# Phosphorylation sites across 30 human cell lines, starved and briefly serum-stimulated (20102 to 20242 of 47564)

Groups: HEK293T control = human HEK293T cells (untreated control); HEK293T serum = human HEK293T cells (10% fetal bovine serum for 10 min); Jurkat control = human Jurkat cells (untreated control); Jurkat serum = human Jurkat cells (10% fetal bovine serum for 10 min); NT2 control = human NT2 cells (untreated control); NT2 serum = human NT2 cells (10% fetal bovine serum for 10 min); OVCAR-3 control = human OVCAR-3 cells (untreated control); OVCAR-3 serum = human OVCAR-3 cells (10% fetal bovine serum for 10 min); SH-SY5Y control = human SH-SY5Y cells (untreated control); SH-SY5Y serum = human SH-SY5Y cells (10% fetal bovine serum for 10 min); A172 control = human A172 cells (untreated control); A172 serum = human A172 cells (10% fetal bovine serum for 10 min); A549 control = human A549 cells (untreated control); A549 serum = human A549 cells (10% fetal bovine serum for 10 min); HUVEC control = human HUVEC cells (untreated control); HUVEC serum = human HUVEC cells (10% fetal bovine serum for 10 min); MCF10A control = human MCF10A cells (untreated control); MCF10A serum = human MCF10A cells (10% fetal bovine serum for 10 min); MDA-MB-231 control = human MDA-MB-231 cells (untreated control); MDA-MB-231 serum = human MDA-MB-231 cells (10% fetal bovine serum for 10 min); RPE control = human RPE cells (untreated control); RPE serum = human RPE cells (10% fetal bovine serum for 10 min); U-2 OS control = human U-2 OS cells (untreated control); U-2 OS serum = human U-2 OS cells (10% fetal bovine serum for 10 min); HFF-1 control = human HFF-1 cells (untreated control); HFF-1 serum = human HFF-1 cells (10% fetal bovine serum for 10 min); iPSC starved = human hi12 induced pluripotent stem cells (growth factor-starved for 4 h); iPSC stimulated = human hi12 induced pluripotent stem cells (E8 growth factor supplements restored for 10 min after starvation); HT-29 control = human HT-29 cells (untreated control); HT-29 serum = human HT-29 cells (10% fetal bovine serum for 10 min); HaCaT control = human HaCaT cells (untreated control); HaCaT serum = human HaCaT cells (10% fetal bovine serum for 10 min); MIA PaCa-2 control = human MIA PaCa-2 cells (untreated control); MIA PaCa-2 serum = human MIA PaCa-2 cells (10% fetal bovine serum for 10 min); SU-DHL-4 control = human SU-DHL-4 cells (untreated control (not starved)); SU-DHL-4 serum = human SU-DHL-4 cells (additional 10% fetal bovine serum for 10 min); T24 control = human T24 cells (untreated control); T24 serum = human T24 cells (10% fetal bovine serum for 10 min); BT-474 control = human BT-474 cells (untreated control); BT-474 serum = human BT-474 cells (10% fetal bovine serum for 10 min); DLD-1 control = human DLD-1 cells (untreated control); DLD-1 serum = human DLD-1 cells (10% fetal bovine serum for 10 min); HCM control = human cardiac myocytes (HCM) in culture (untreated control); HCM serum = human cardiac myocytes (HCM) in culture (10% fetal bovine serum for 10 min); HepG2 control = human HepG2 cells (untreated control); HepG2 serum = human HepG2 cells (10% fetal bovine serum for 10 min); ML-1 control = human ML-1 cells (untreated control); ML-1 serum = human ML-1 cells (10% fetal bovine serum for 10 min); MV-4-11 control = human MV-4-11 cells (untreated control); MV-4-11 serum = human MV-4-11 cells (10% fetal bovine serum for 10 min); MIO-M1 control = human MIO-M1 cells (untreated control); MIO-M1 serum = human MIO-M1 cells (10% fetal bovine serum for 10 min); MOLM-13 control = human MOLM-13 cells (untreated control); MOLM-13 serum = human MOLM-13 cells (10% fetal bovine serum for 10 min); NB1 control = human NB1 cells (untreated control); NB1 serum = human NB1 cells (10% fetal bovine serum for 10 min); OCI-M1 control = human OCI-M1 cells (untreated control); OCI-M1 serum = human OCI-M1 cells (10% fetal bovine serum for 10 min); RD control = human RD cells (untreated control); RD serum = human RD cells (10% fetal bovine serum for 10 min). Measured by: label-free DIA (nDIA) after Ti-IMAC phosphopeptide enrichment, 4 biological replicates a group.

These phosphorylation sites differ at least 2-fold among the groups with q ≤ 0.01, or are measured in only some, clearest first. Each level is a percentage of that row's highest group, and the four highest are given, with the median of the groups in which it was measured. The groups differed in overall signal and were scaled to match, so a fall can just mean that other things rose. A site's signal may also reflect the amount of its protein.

| gene | residue | accession | name | levels |
| --- | --- | --- | --- | --- |
| EPOP | S184 | A6NHQ4 | Elongin BC and Polycomb repressive complex 2-associated protein | HepG2 serum (100), HepG2 control (69), BT-474 control (52), BT-474 serum (52), median of 16 (16) |
| AKAP13 | S1929 | Q12802 | A-kinase anchor protein 13 | SU-DHL-4 control (100), MCF10A control (91), HaCaT serum (89), SU-DHL-4 serum (89), median of 60 (27) |
| KIF5B | S43 | P33176 | Kinesin-1 heavy chain | HFF-1 control (100), HCM control (82), HCM serum (73), HFF-1 serum (70), median of 28 (16) |
| CNN3 | S259 | Q15417 | Calponin-3 | ML-1 control (100), MIO-M1 serum (78), HFF-1 control (69), MIO-M1 control (66), median of 38 (21) |
| USP5 | S600 | P45974 | Ubiquitin carboxyl-terminal hydrolase 5 | RPE serum (100), RPE control (94), NT2 serum (56), MDA-MB-231 control (51), median of 28 (25) |
| PHF12 | T586 | Q96QT6 | PHD finger protein 12 | MV-4-11 serum (100), MV-4-11 control (93), DLD-1 serum (87), HepG2 serum (85), median of 48 (27) |
| CHD4 | S1537 | Q14839 | Chromodomain-helicase-DNA-binding protein 4 | SU-DHL-4 control (100), SU-DHL-4 serum (93), HepG2 control (29), HepG2 serum (26), median of 32 (14) |
| PSEN1 | T354 | P49768 | Presenilin-1 | OVCAR-3 control (100), HaCaT control (93), SU-DHL-4 control (86), Jurkat control (81), median of 30 (29) |
| PRDX6 | T44 | P30041 | Peroxiredoxin-6 | HepG2 serum (100), HepG2 control (92), MCF10A control (69), HFF-1 control (60), median of 60 (22) |
| SGIP1 | S149 | Q9BQI5 | SH3-containing GRB2-like protein 3-interacting protein 1 | SH-SY5Y control (100), SH-SY5Y serum (89), NB1 control (45), NB1 serum (39), median of 12 (1) |
| CAMSAP1 | S575 | Q5T5Y3 | Calmodulin-regulated spectrin-associated protein 1 | A172 control (100), SH-SY5Y control (97), OVCAR-3 control (89), Jurkat serum (86), median of 60 (31) |
| KIAA1671 | S969 | Q9BY89 | Uncharacterized protein KIAA1671 | MDA-MB-231 control (100), HaCaT control (96), HaCaT serum (65), MCF10A serum (54), median of 30 (25) |
| ZNF318 | S2091 | Q5VUA4 | Zinc finger protein 318 | SU-DHL-4 control (100), SU-DHL-4 serum (91), HEK293T serum (72), SH-SY5Y serum (64), median of 60 (25) |
| ZNF22 | S49 | P17026 | Zinc finger protein 22 | T24 serum (100), MIA PaCa-2 serum (26), SU-DHL-4 serum (26), HT-29 serum (21), median of 26 (3) |
| SOBP | S313 | A7XYQ1 | Sine oculis-binding protein homolog | NB1 control (100), NB1 serum (96), HCM control (70), RD control (61), median of 20 (10) |
| RANBP1 | S188 | P43487 | Ran-specific GTPase-activating protein | HT-29 control (100), HT-29 serum (86), HEK293T control (71), HEK293T serum (65), median of 60 (33) |
| MYBBP1A | S1163 | Q9BQG0 | Myb-binding protein 1A | Jurkat control (100), Jurkat serum (100), A549 control (74), iPSC starved (71), median of 60 (38) |
| ZDHHC8 | S682 | Q9ULC8 | Palmitoyltransferase ZDHHC8 | U-2 OS serum (100), ML-1 serum (73), T24 serum (64), HCM control (57), median of 14 (28) |
| OARD1 | S4 | Q9Y530 | ADP-ribose glycohydrolase OARD1 | SU-DHL-4 control (100), SU-DHL-4 serum (89), HT-29 serum (55), HT-29 control (41), median of 14 (22) |
| IFITM3 | T94 | Q01628 | Interferon-induced transmembrane protein 3 | MV-4-11 control (100), MV-4-11 serum (93), OCI-M1 control (41), OCI-M1 serum (39), median of 14 (20) |
| PQBP1 | S247 | O60828 | Polyglutamine-binding protein 1 | HEK293T control (100), HEK293T serum (97), T24 control (93), iPSC starved (86), median of 60 (43) |
| RHPN2 | S599 | Q8IUC4 | Rhophilin-2 | OVCAR-3 serum (100), iPSC starved (64), A549 serum (53), HepG2 serum (50), median of 18 (16) |
| PARD3B | Y1000 | Q8TEW8 | Partitioning defective 3 homolog B | OVCAR-3 serum (100), OVCAR-3 control (95), RPE serum (65), RPE control (55), median of 16 (18) |
| LAP3 | S194 | P28838 | Cytosol aminopeptidase | SU-DHL-4 control (100), OCI-M1 control (66), OCI-M1 serum (63), HT-29 serum (62), median of 30 (8) |
| ZNF532 | S298 | Q9HCE3 | Zinc finger protein 532 | NT2 control (100), SH-SY5Y control (37), iPSC starved (34), NT2 serum (33), median of 20 (12) |
| DENND2A | S365 | Q9ULE3 | DENN domain-containing protein 2A | HFF-1 serum (100), A172 serum (67), HFF-1 control (62), MDA-MB-231 serum (60), median of 12 (36) |
| MACIR | S25 | Q96GV9 | Macrophage immunometabolism regulator | T24 control (100), BT-474 control (100), BT-474 serum (88), SH-SY5Y control (80), median of 60 (29) |
| GIGYF1 | S638 | O75420 | GRB10-interacting GYF protein 1 | MIO-M1 serum (100), HCM serum (95), HFF-1 serum (77), ML-1 serum (70), median of 60 (22) |
| MYH9 | S751 | P35579 | Myosin-9 | RPE serum (100), RPE control (80), HUVEC serum (62), HUVEC control (51), median of 26 (18) |
| EPS15 | S746 | P42566 | Epidermal growth factor receptor substrate 15 | MCF10A serum (100), HCM serum (95), ML-1 serum (62), HCM control (58), median of 34 (24) |
| RPL30 | S10 | P62888 | Large ribosomal subunit protein eL30 | HEK293T control (100), HaCaT serum (98), HaCaT control (93), HEK293T serum (57), median of 60 (25) |
| CELSR3 | S3213 | Q9NYQ7 | Cadherin EGF LAG seven-pass G-type receptor 3 | HT-29 serum (100), HT-29 control (88), A172 serum (37), A172 control (28), median of 22 (7) |
| ICE1 | S960 | Q9Y2F5 | Little elongation complex subunit 1 | iPSC stimulated (100), BT-474 serum (100), MIA PaCa-2 serum (84), iPSC starved (83), median of 58 (39) |
| EPRS1 | S886 | P07814 | Bifunctional glutamate/proline--tRNA ligase | MCF10A control (100), HaCaT control (77), HT-29 control (72), MCF10A serum (71), median of 60 (48) |
| CHD3 | T1557 | Q12873 | Chromodomain-helicase-DNA-binding protein 3 | BT-474 control (100), BT-474 serum (95), OCI-M1 serum (77), OCI-M1 control (64), median of 34 (23) |
| TEP1 | S2353 | Q99973 | Telomerase protein component 1 | MCF10A control (100), MCF10A serum (77), HUVEC serum (48), HUVEC control (46), median of 28 (5) |
| EPRS1 | S944 | P07814 | Bifunctional glutamate/proline--tRNA ligase | MIO-M1 serum (100), HCM serum (76), RPE serum (58), HCM control (53), median of 20 (7) |
| DAGLB | S570 | Q8NCG7 | Diacylglycerol lipase-beta | U-2 OS control (100), U-2 OS serum (99), Jurkat serum (81), MDA-MB-231 serum (64), median of 36 (27) |
| TICRR | S1078 | Q7Z2Z1 | Treslin | iPSC starved (100), iPSC stimulated (98), HEK293T serum (75), Jurkat serum (73), median of 56 (24) |
| MICAL2 | S1216 | O94851 | [F-actin]-monooxygenase MICAL2 | OVCAR-3 serum (100), OVCAR-3 control (96), BT-474 serum (21), BT-474 control (12), median of 16 (10) |
| IGSF3 | T1179 | O75054 | Immunoglobulin superfamily member 3 | NB1 serum (100), NB1 control (85), OCI-M1 serum (82), OCI-M1 control (51), median of 12 (7) |
| ACIN1 | S240 | Q9UKV3 | Apoptotic chromatin condensation inducer in the nucleus | Jurkat serum (100), U-2 OS serum (94), Jurkat control (75), OCI-M1 serum (63), median of 24 (26) |
| CHD9 | T1447 | Q3L8U1 | Chromodomain-helicase-DNA-binding protein 9 | NB1 control (100), RD serum (89), RD control (70), NB1 serum (37), median of 18 (14) |
| EP300 | S12 | Q09472 | Histone acetyltransferase p300 | HFF-1 serum (100), RPE serum (100), DLD-1 serum (82), MV-4-11 serum (64), median of 46 (20) |
| TAF3 | T339 | Q5VWG9 | Transcription initiation factor TFIID subunit 3 | SU-DHL-4 control (100), SU-DHL-4 serum (93), HepG2 control (54), MV-4-11 serum (40), median of 54 (10) |
| ERF | T156 | P50548 | ETS domain-containing transcription factor ERF | OCI-M1 control (100), Jurkat serum (55), U-2 OS control (54), OCI-M1 serum (46), median of 22 (11) |
| NES | S828 | P48681 | Nestin | HUVEC serum (100), HUVEC control (97), HFF-1 serum (81), RD serum (77), median of 24 (28) |
| MAP4K4 | S639 | O95819 | Mitogen-activated protein kinase kinase kinase kinase 4 | HCM control (100), HCM serum (97), SH-SY5Y control (77), HUVEC control (77), median of 60 (34) |
| TBC1D22B | S154 | Q9NU19 | TBC1 domain family member 22B | HCM serum (100), HT-29 control (91), HFF-1 serum (88), HCM control (85), median of 60 (30) |
| ATG2B | T1749 | Q96BY7 | Autophagy-related protein 2 homolog B | RPE control (100), HCM control (96), HCM serum (84), MIO-M1 control (67), median of 26 (7) |
| CTNND2 | S415 | Q9UQB3 | Catenin delta-2 | BT-474 serum (100), BT-474 control (55), NB1 serum (45), NB1 control (35), median of 12 (3) |
| RAN | T21 | P62826 | GTP-binding nuclear protein Ran | MOLM-13 serum (100), MOLM-13 control (76), OCI-M1 serum (68), ML-1 control (57), median of 40 (20) |
| N4BP2 | S1238 | Q86UW6 | NEDD4-binding protein 2 | iPSC stimulated (100), iPSC starved (95), HepG2 serum (80), HepG2 control (77), median of 22 (34) |
| ANAPC1 | S355 | Q9H1A4 | Anaphase-promoting complex subunit 1 | HaCaT control (100), HaCaT serum (93), SH-SY5Y control (86), A549 serum (86), median of 60 (38) |
| UBAP2L | S416 | Q14157 | Ubiquitin-associated protein 2-like | NB1 serum (100), NB1 control (100), BT-474 serum (63), HCM serum (62), median of 60 (31) |
| TICRR | S1125 | Q7Z2Z1 | Treslin | DLD-1 serum (100), OVCAR-3 serum (95), HCM serum (89), HEK293T serum (83), median of 30 (7) |
| KTI12 | Y204 | Q96EK9 | Protein KTI12 homolog | NB1 control (100), MIA PaCa-2 serum (91), OVCAR-3 serum (89), HepG2 serum (86), median of 44 (27) |
| PSMA2 | S7 | P25787 | Proteasome subunit alpha type-2 | HEK293T control (100), HEK293T serum (99), OVCAR-3 control (98), MCF10A control (92), median of 60 (35) |
| TPD52L2 | S21 | O43399 | Tumor protein D54 | HFF-1 control (100), T24 control (71), RPE control (62), ML-1 serum (56), median of 60 (26) |
| PRAG1 | S510 | Q86YV5 | Inactive tyrosine-protein kinase PRAG1 | DLD-1 control (100), ML-1 control (99), NT2 serum (88), NT2 control (84), median of 46 (31) |
| CSPP1 | S459 | Q1MSJ5 | Centrosome and spindle pole-associated protein 1 | Jurkat control (100), Jurkat serum (95), OCI-M1 control (77), OCI-M1 serum (73), median of 60 (33) |
| SH3BP4 | S246 | Q9P0V3 | SH3 domain-binding protein 4 | HFF-1 control (100), HFF-1 serum (91), HCM control (65), HUVEC control (60), median of 50 (25) |
| EBF2 | T155 | Q9HAK2 | Transcription factor COE2 | MIA PaCa-2 control (100), MIA PaCa-2 serum (95), MV-4-11 serum (67), MDA-MB-231 control (64), median of 28 (41) |
| AFF4 | S836 | Q9UHB7 | AF4/FMR2 family member 4 | MIA PaCa-2 serum (100), MCF10A serum (84), ML-1 serum (70), BT-474 serum (69), median of 60 (27) |
| PABPN1 | S19 | Q86U42 | Polyadenylate-binding protein 2 | OCI-M1 control (100), OCI-M1 serum (88), SU-DHL-4 control (61), T24 control (56), median of 58 (26) |
| MN1 | S954 | Q10571 | Transcriptional activator MN1 | RPE control (100), RPE serum (70), HFF-1 control (17), U-2 OS control (9), median of 16 (4) |
| AJUBA | Y231 | Q96IF1 | LIM domain-containing protein ajuba | HepG2 serum (100), ML-1 serum (97), HepG2 control (94), DLD-1 control (76), median of 20 (31) |
| SLAIN2 | S357 | Q9P270 | SLAIN motif-containing protein 2 | T24 control (100), NT2 control (84), OVCAR-3 control (78), HT-29 serum (78), median of 50 (31) |
| POLDIP3 | T140 | Q9BY77 | Polymerase delta-interacting protein 3 | NB1 control (100), NB1 serum (70), BT-474 control (69), BT-474 serum (68), median of 30 (23) |
| BCL9 | T155 | O00512 | B-cell CLL/lymphoma 9 protein | NB1 serum (100), NB1 control (100), RD control (86), SH-SY5Y control (81), median of 58 (20) |
| SYNPO2 | S637 | Q9UMS6 | Synaptopodin-2 | HCM serum (100), HFF-1 serum (81), HCM control (68), HFF-1 control (49), median of 8 (2) |
| SIPA1 | S884 | Q96FS4 | Signal-induced proliferation-associated protein 1 | SU-DHL-4 serum (100), HUVEC serum (88), HUVEC control (87), SU-DHL-4 control (85), median of 58 (23) |
| ADGRL1 | Y1200 | O94910 | Adhesion G protein-coupled receptor L1 | NB1 control (100), NB1 serum (53), BT-474 serum (5), ML-1 control (4), median of 12 (2) |
| ZCCHC8 | S658 | Q6NZY4 | Zinc finger CCHC domain-containing protein 8 | DLD-1 serum (100), SU-DHL-4 control (91), HT-29 serum (83), SU-DHL-4 serum (77), median of 58 (41) |
| TBCE | Y493 | Q15813 | Tubulin-specific chaperone E | MOLM-13 control (100), MOLM-13 serum (78), OVCAR-3 serum (63), OCI-M1 serum (54), median of 28 (6) |
| CUL9 | S947 | Q8IWT3 | Cullin-9 | SH-SY5Y control (100), SH-SY5Y serum (74), BT-474 control (42), MIA PaCa-2 control (38), median of 40 (9) |
| ARHGEF12 | S608 | Q9NZN5 | Rho guanine nucleotide exchange factor 12 | NB1 control (100), HCM control (55), BT-474 control (32), HFF-1 control (25), median of 20 (9) |
| PKP4 | S389 | Q99569 | Plakophilin-4 | HepG2 serum (100), HFF-1 serum (92), HepG2 control (82), HFF-1 control (53), median of 40 (21) |
| PRICKLE2 | S753 | Q7Z3G6 | Prickle-like protein 2 | HFF-1 control (100), HFF-1 serum (82), A172 serum (75), RPE control (67), median of 30 (27) |
| PNPLA2 | S404 | Q96AD5 | Patatin-like phospholipase domain-containing protein 2 | HepG2 serum (100), HepG2 control (93), MIO-M1 serum (82), T24 control (76), median of 60 (33) |
| CREBBP | S2063 | Q92793 | CREB-binding protein | HEK293T control (100), HEK293T serum (94), HUVEC control (80), MCF10A control (67), median of 60 (30) |
| C1orf226 | S244 | A1L170 | Uncharacterized protein C1orf226 | DLD-1 control (100), DLD-1 serum (78), ML-1 control (56), iPSC stimulated (40), median of 16 (31) |
| MACF1 | S4836 | Q9UPN3 | Microtubule-actin cross-linking factor 1, isoforms 1/2/3/4/5 | ML-1 serum (100), ML-1 control (89), HUVEC serum (79), HUVEC control (74), median of 44 (18) |
| WDR47 | S292 | O94967 | WD repeat-containing protein 47 | NB1 control (100), NB1 serum (75), HUVEC serum (53), HUVEC control (44), median of 22 (8) |
| LRWD1 | S212 | Q9UFC0 | Leucine-rich repeat and WD repeat-containing protein 1 | SU-DHL-4 control (100), SH-SY5Y control (98), SH-SY5Y serum (93), MIA PaCa-2 serum (85), median of 58 (42) |
| GOLGA5 | S116 | Q8TBA6 | Golgin subfamily A member 5 | HFF-1 serum (100), MCF10A serum (85), MCF10A control (84), RPE serum (76), median of 60 (25) |
| ZSWIM8 | S1156 | A7E2V4 | Zinc finger SWIM domain-containing protein 8 | RPE control (100), HCM serum (90), HFF-1 control (87), HCM control (85), median of 58 (28) |
| CCDC71 | S453 | Q8IV32 | Coiled-coil domain-containing protein 71 | DLD-1 serum (100), DLD-1 control (98), A549 serum (77), A549 control (63), median of 28 (12) |
| ANXA2 | S234 | P07355 | Annexin A2 | A172 control (100), A549 control (96), MCF10A control (92), RPE control (92), median of 36 (32) |
| PEAK1 | Y641 | Q9H792 | Inactive tyrosine-protein kinase PEAK1 | HUVEC control (100), HFF-1 control (80), HUVEC serum (64), HFF-1 serum (63), median of 44 (15) |
| RANBP9 | S477 | Q96S59 | Ran-binding protein 9 | MIA PaCa-2 serum (100), MOLM-13 control (80), MIA PaCa-2 control (76), DLD-1 serum (63), median of 60 (21) |
| CCNL1 | S335 | Q9UK58 | Cyclin-L1 | NT2 control (100), NT2 serum (92), MIA PaCa-2 serum (82), HT-29 control (72), median of 60 (32) |
| GPS1 | S474 | Q13098 | COP9 signalosome complex subunit 1 | MCF10A control (100), MCF10A serum (90), SU-DHL-4 control (79), SU-DHL-4 serum (64), median of 60 (33) |
| NCKAP5L | S803 | Q9HCH0 | Nck-associated protein 5-like | HepG2 serum (100), HUVEC serum (74), HUVEC control (71), HFF-1 control (60), median of 28 (21) |
| NCAPH2 | S200 | Q6IBW4 | Condensin-2 complex subunit H2 | U-2 OS control (100), iPSC starved (95), iPSC stimulated (95), U-2 OS serum (89), median of 36 (41) |
| C11orf96 | S98 | Q7Z7L8 | Uncharacterized protein C11orf96 | SH-SY5Y serum (100), SH-SY5Y control (86), HCM serum (50), HCM control (46), median of 8 (28) |
| SLC12A9 | S6 | Q9BXP2 | Solute carrier family 12 member 9 | MV-4-11 serum (100), NB1 serum (100), HCM control (97), NB1 control (97), median of 58 (30) |
| ZC3H14 | S240 | Q6PJT7 | Zinc finger CCCH domain-containing protein 14 | BT-474 control (100), HCM control (80), ML-1 serum (55), HCM serum (54), median of 26 (13) |
| PRKD2 | S203 | Q9BZL6 | Serine/threonine-protein kinase D2 | MV-4-11 serum (100), MV-4-11 control (82), Jurkat control (69), Jurkat serum (59), median of 18 (13) |
| ZFHX4 | S1599 | Q86UP3 | Zinc finger homeobox protein 4 | T24 control (100), SH-SY5Y control (78), HEK293T serum (69), HEK293T control (66), median of 14 (50) |
| SPRED3 | T179 | Q2MJR0 | Sprouty-related, EVH1 domain-containing protein 3 | RPE control (100), HUVEC serum (66), RPE serum (66), HUVEC control (64), median of 16 (17) |
| MAP4K4 | S631 | O95819 | Mitogen-activated protein kinase kinase kinase kinase 4 | HCM control (100), HCM serum (93), MCF10A control (58), HFF-1 control (57), median of 60 (20) |
| RHPN1 | S638 | Q8TCX5 | Rhophilin-1 | OVCAR-3 control (100), ML-1 serum (86), OVCAR-3 serum (76), ML-1 control (75), median of 18 (17) |
| SRRM2 | S1415 | Q9UQ35 | Serine/arginine repetitive matrix protein 2 | iPSC starved (100), iPSC stimulated (92), Jurkat control (88), Jurkat serum (81), median of 60 (30) |
| ENTR1 | S243 | Q96C92 | Endosome-associated-trafficking regulator 1 | HFF-1 serum (100), MIA PaCa-2 serum (70), A549 serum (58), BT-474 serum (58), median of 60 (36) |
| YWHAB | S47 | P31946 | 14-3-3 protein beta/alpha | MIO-M1 serum (100), MIO-M1 control (98), HFF-1 control (77), HFF-1 serum (74), median of 60 (23) |
| TKT | S295 | P29401 | Transketolase | A549 control (100), A549 serum (92), HFF-1 control (52), HFF-1 serum (42), median of 60 (16) |
| RASAL3 | S865 | Q86YV0 | RAS protein activator like-3 | MV-4-11 control (100), SU-DHL-4 control (91), SU-DHL-4 serum (73), MV-4-11 serum (68), median of 12 (11) |
| PIK3R5 | S458 | Q8WYR1 | Phosphoinositide 3-kinase regulatory subunit 5 | MV-4-11 control (100), MV-4-11 serum (96), MOLM-13 control (32), MOLM-13 serum (29), median of 10 (9) |
| CEP170 | T1055 | Q5SW79 | Centrosomal protein of 170 kDa | MOLM-13 control (100), MV-4-11 serum (95), A172 control (90), NB1 control (89), median of 30 (27) |
| IMMT | S390 | Q16891 | MICOS complex subunit MIC60 | MV-4-11 serum (100), Jurkat control (83), Jurkat serum (79), HepG2 control (74), median of 34 (12) |
| DDX21 | S13 | Q9NR30 | Nucleolar RNA helicase 2 | MIA PaCa-2 serum (100), MIA PaCa-2 control (99), HEK293T control (88), OCI-M1 control (84), median of 56 (20) |
| TMF1 | S333 | P82094 | TATA element modulatory factor | A172 serum (100), A172 control (91), HUVEC serum (71), MIO-M1 control (55), median of 58 (15) |
| FNDC3A | S203 | Q9Y2H6 | Fibronectin type-III domain-containing protein 3A | HUVEC control (100), HUVEC serum (89), HepG2 control (66), MCF10A control (65), median of 60 (26) |
| PRRC2A | S1147 | P48634 | Protein PRRC2A | HepG2 control (100), HEK293T control (91), HepG2 serum (91), NB1 control (89), median of 60 (47) |
| RNF180 | S230 | Q86T96 | E3 ubiquitin-protein ligase RNF180 | OVCAR-3 control (100), OVCAR-3 serum (93), HUVEC control (19), MIO-M1 serum (14), median of 20 (8) |
| VRK2 | T336 | Q86Y07 | Serine/threonine-protein kinase VRK2 | DLD-1 serum (100), U-2 OS control (59), HaCaT serum (53), DLD-1 control (50), median of 34 (10) |
| DPYSL5 | T514 | Q9BPU6 | Dihydropyrimidinase-related protein 5 | SH-SY5Y control (100), SH-SY5Y serum (96), NB1 control (77), NB1 serum (72), median of 16 (20) |
| GLIS2 | S51 | Q9BZE0 | Zinc finger protein GLIS2 | A172 control (100), A172 serum (57), ML-1 control (35), RPE serum (35), median of 26 (8) |
| PDS5B | S1379 | Q9NTI5 | Sister chromatid cohesion protein PDS5 homolog B | SH-SY5Y control (100), T24 serum (81), T24 control (55), HEK293T control (51), median of 36 (16) |
| ARHGEF10 | S1284 | O15013 | Rho guanine nucleotide exchange factor 10 | HUVEC control (100), A172 control (94), HUVEC serum (88), A172 serum (83), median of 42 (29) |
| ARHGEF10 | S1287 | O15013 | Rho guanine nucleotide exchange factor 10 | HUVEC control (100), A172 control (94), HUVEC serum (88), A172 serum (83), median of 42 (30) |
| AHNAK | S5643 | Q09666 | Neuroblast differentiation-associated protein AHNAK | HFF-1 control (100), HFF-1 serum (99), RPE control (60), MIO-M1 control (56), median of 28 (19) |
| ESAM | S388 | Q96AP7 | Endothelial cell-selective adhesion molecule | HUVEC serum (100), HUVEC control (87), MDA-MB-231 control (43), MDA-MB-231 serum (42), median of 10 (21) |
| AHNAK2 | S985 | Q8IVF2 | Protein AHNAK2 | HCM control (100), HCM serum (31), HaCaT control (22), RPE control (15), median of 26 (5) |
| LIMK1 | S310 | P53667 | LIM domain kinase 1 | HFF-1 control (100), RPE control (80), A172 control (70), RD control (59), median of 60 (22) |
| NCKAP5L | S577 | Q9HCH0 | Nck-associated protein 5-like | iPSC stimulated (100), RPE control (77), OVCAR-3 serum (76), RPE serum (72), median of 38 (40) |
| ADGRL2 | S1253 | O95490 | Adhesion G protein-coupled receptor L2 | iPSC stimulated (100), U-2 OS control (75), iPSC starved (62), U-2 OS serum (61), median of 16 (25) |
| FRMD6 | S511 | Q96NE9 | FERM domain-containing protein 6 | MIO-M1 control (100), HFF-1 control (98), HCM control (88), MDA-MB-231 control (71), median of 22 (23) |
| RBBP8NL | S151 | Q8NC74 | RBBP8 N-terminal-like protein | BT-474 serum (100), OVCAR-3 serum (90), BT-474 control (63), OVCAR-3 control (37), median of 10 (4) |
| PJA2 | S309 | O43164 | E3 ubiquitin-protein ligase Praja-2 | Jurkat control (100), MIO-M1 control (93), MIO-M1 serum (93), Jurkat serum (92), median of 60 (34) |
| PSMD1 | T830 | Q99460 | 26S proteasome non-ATPase regulatory subunit 1 | iPSC stimulated (100), iPSC starved (96), NT2 control (72), NT2 serum (58), median of 30 (15) |
| RTKN | S242 | Q9BST9 | Rhotekin | HaCaT control (100), HepG2 control (94), HepG2 serum (84), DLD-1 control (80), median of 22 (27) |
| NSD3 | S478 | Q9BZ95 | Histone-lysine N-methyltransferase NSD3 | SH-SY5Y control (100), HCM serum (97), OCI-M1 serum (87), OCI-M1 control (77), median of 38 (34) |
| SIPA1L1 | S110 | O43166 | Signal-induced proliferation-associated 1-like protein 1 | OVCAR-3 control (100), OVCAR-3 serum (57), HFF-1 control (26), DLD-1 control (24), median of 28 (9) |
| TINF2 | S295 | Q9BSI4 | TERF1-interacting nuclear factor 2 | U-2 OS serum (100), Jurkat serum (84), BT-474 serum (82), Jurkat control (79), median of 60 (31) |
| SUPV3L1 | S725 | Q8IYB8 | ATP-dependent RNA helicase SUPV3L1, mitochondrial | MIA PaCa-2 serum (100), HepG2 control (98), MIA PaCa-2 control (90), HUVEC serum (83), median of 60 (29) |
| PPP6R2 | S427 | O75170 | Serine/threonine-protein phosphatase 6 regulatory subunit 2 | HepG2 control (100), MV-4-11 control (91), MV-4-11 serum (84), HFF-1 serum (56), median of 24 (27) |
| TBX2 | S710 | Q13207 | T-box transcription factor TBX2 | SH-SY5Y control (100), MIA PaCa-2 serum (28), MIA PaCa-2 control (27), HEK293T control (13), median of 12 (4) |
| GLI3 | S93 | P10071 | Transcriptional activator GLI3 | RD control (100), RD serum (62), MIO-M1 control (57), HFF-1 control (16), median of 22 (4) |
| SLTM | S1014 | Q9NWH9 | SAFB-like transcription modulator | iPSC stimulated (100), T24 control (100), U-2 OS control (95), NT2 serum (89), median of 60 (48) |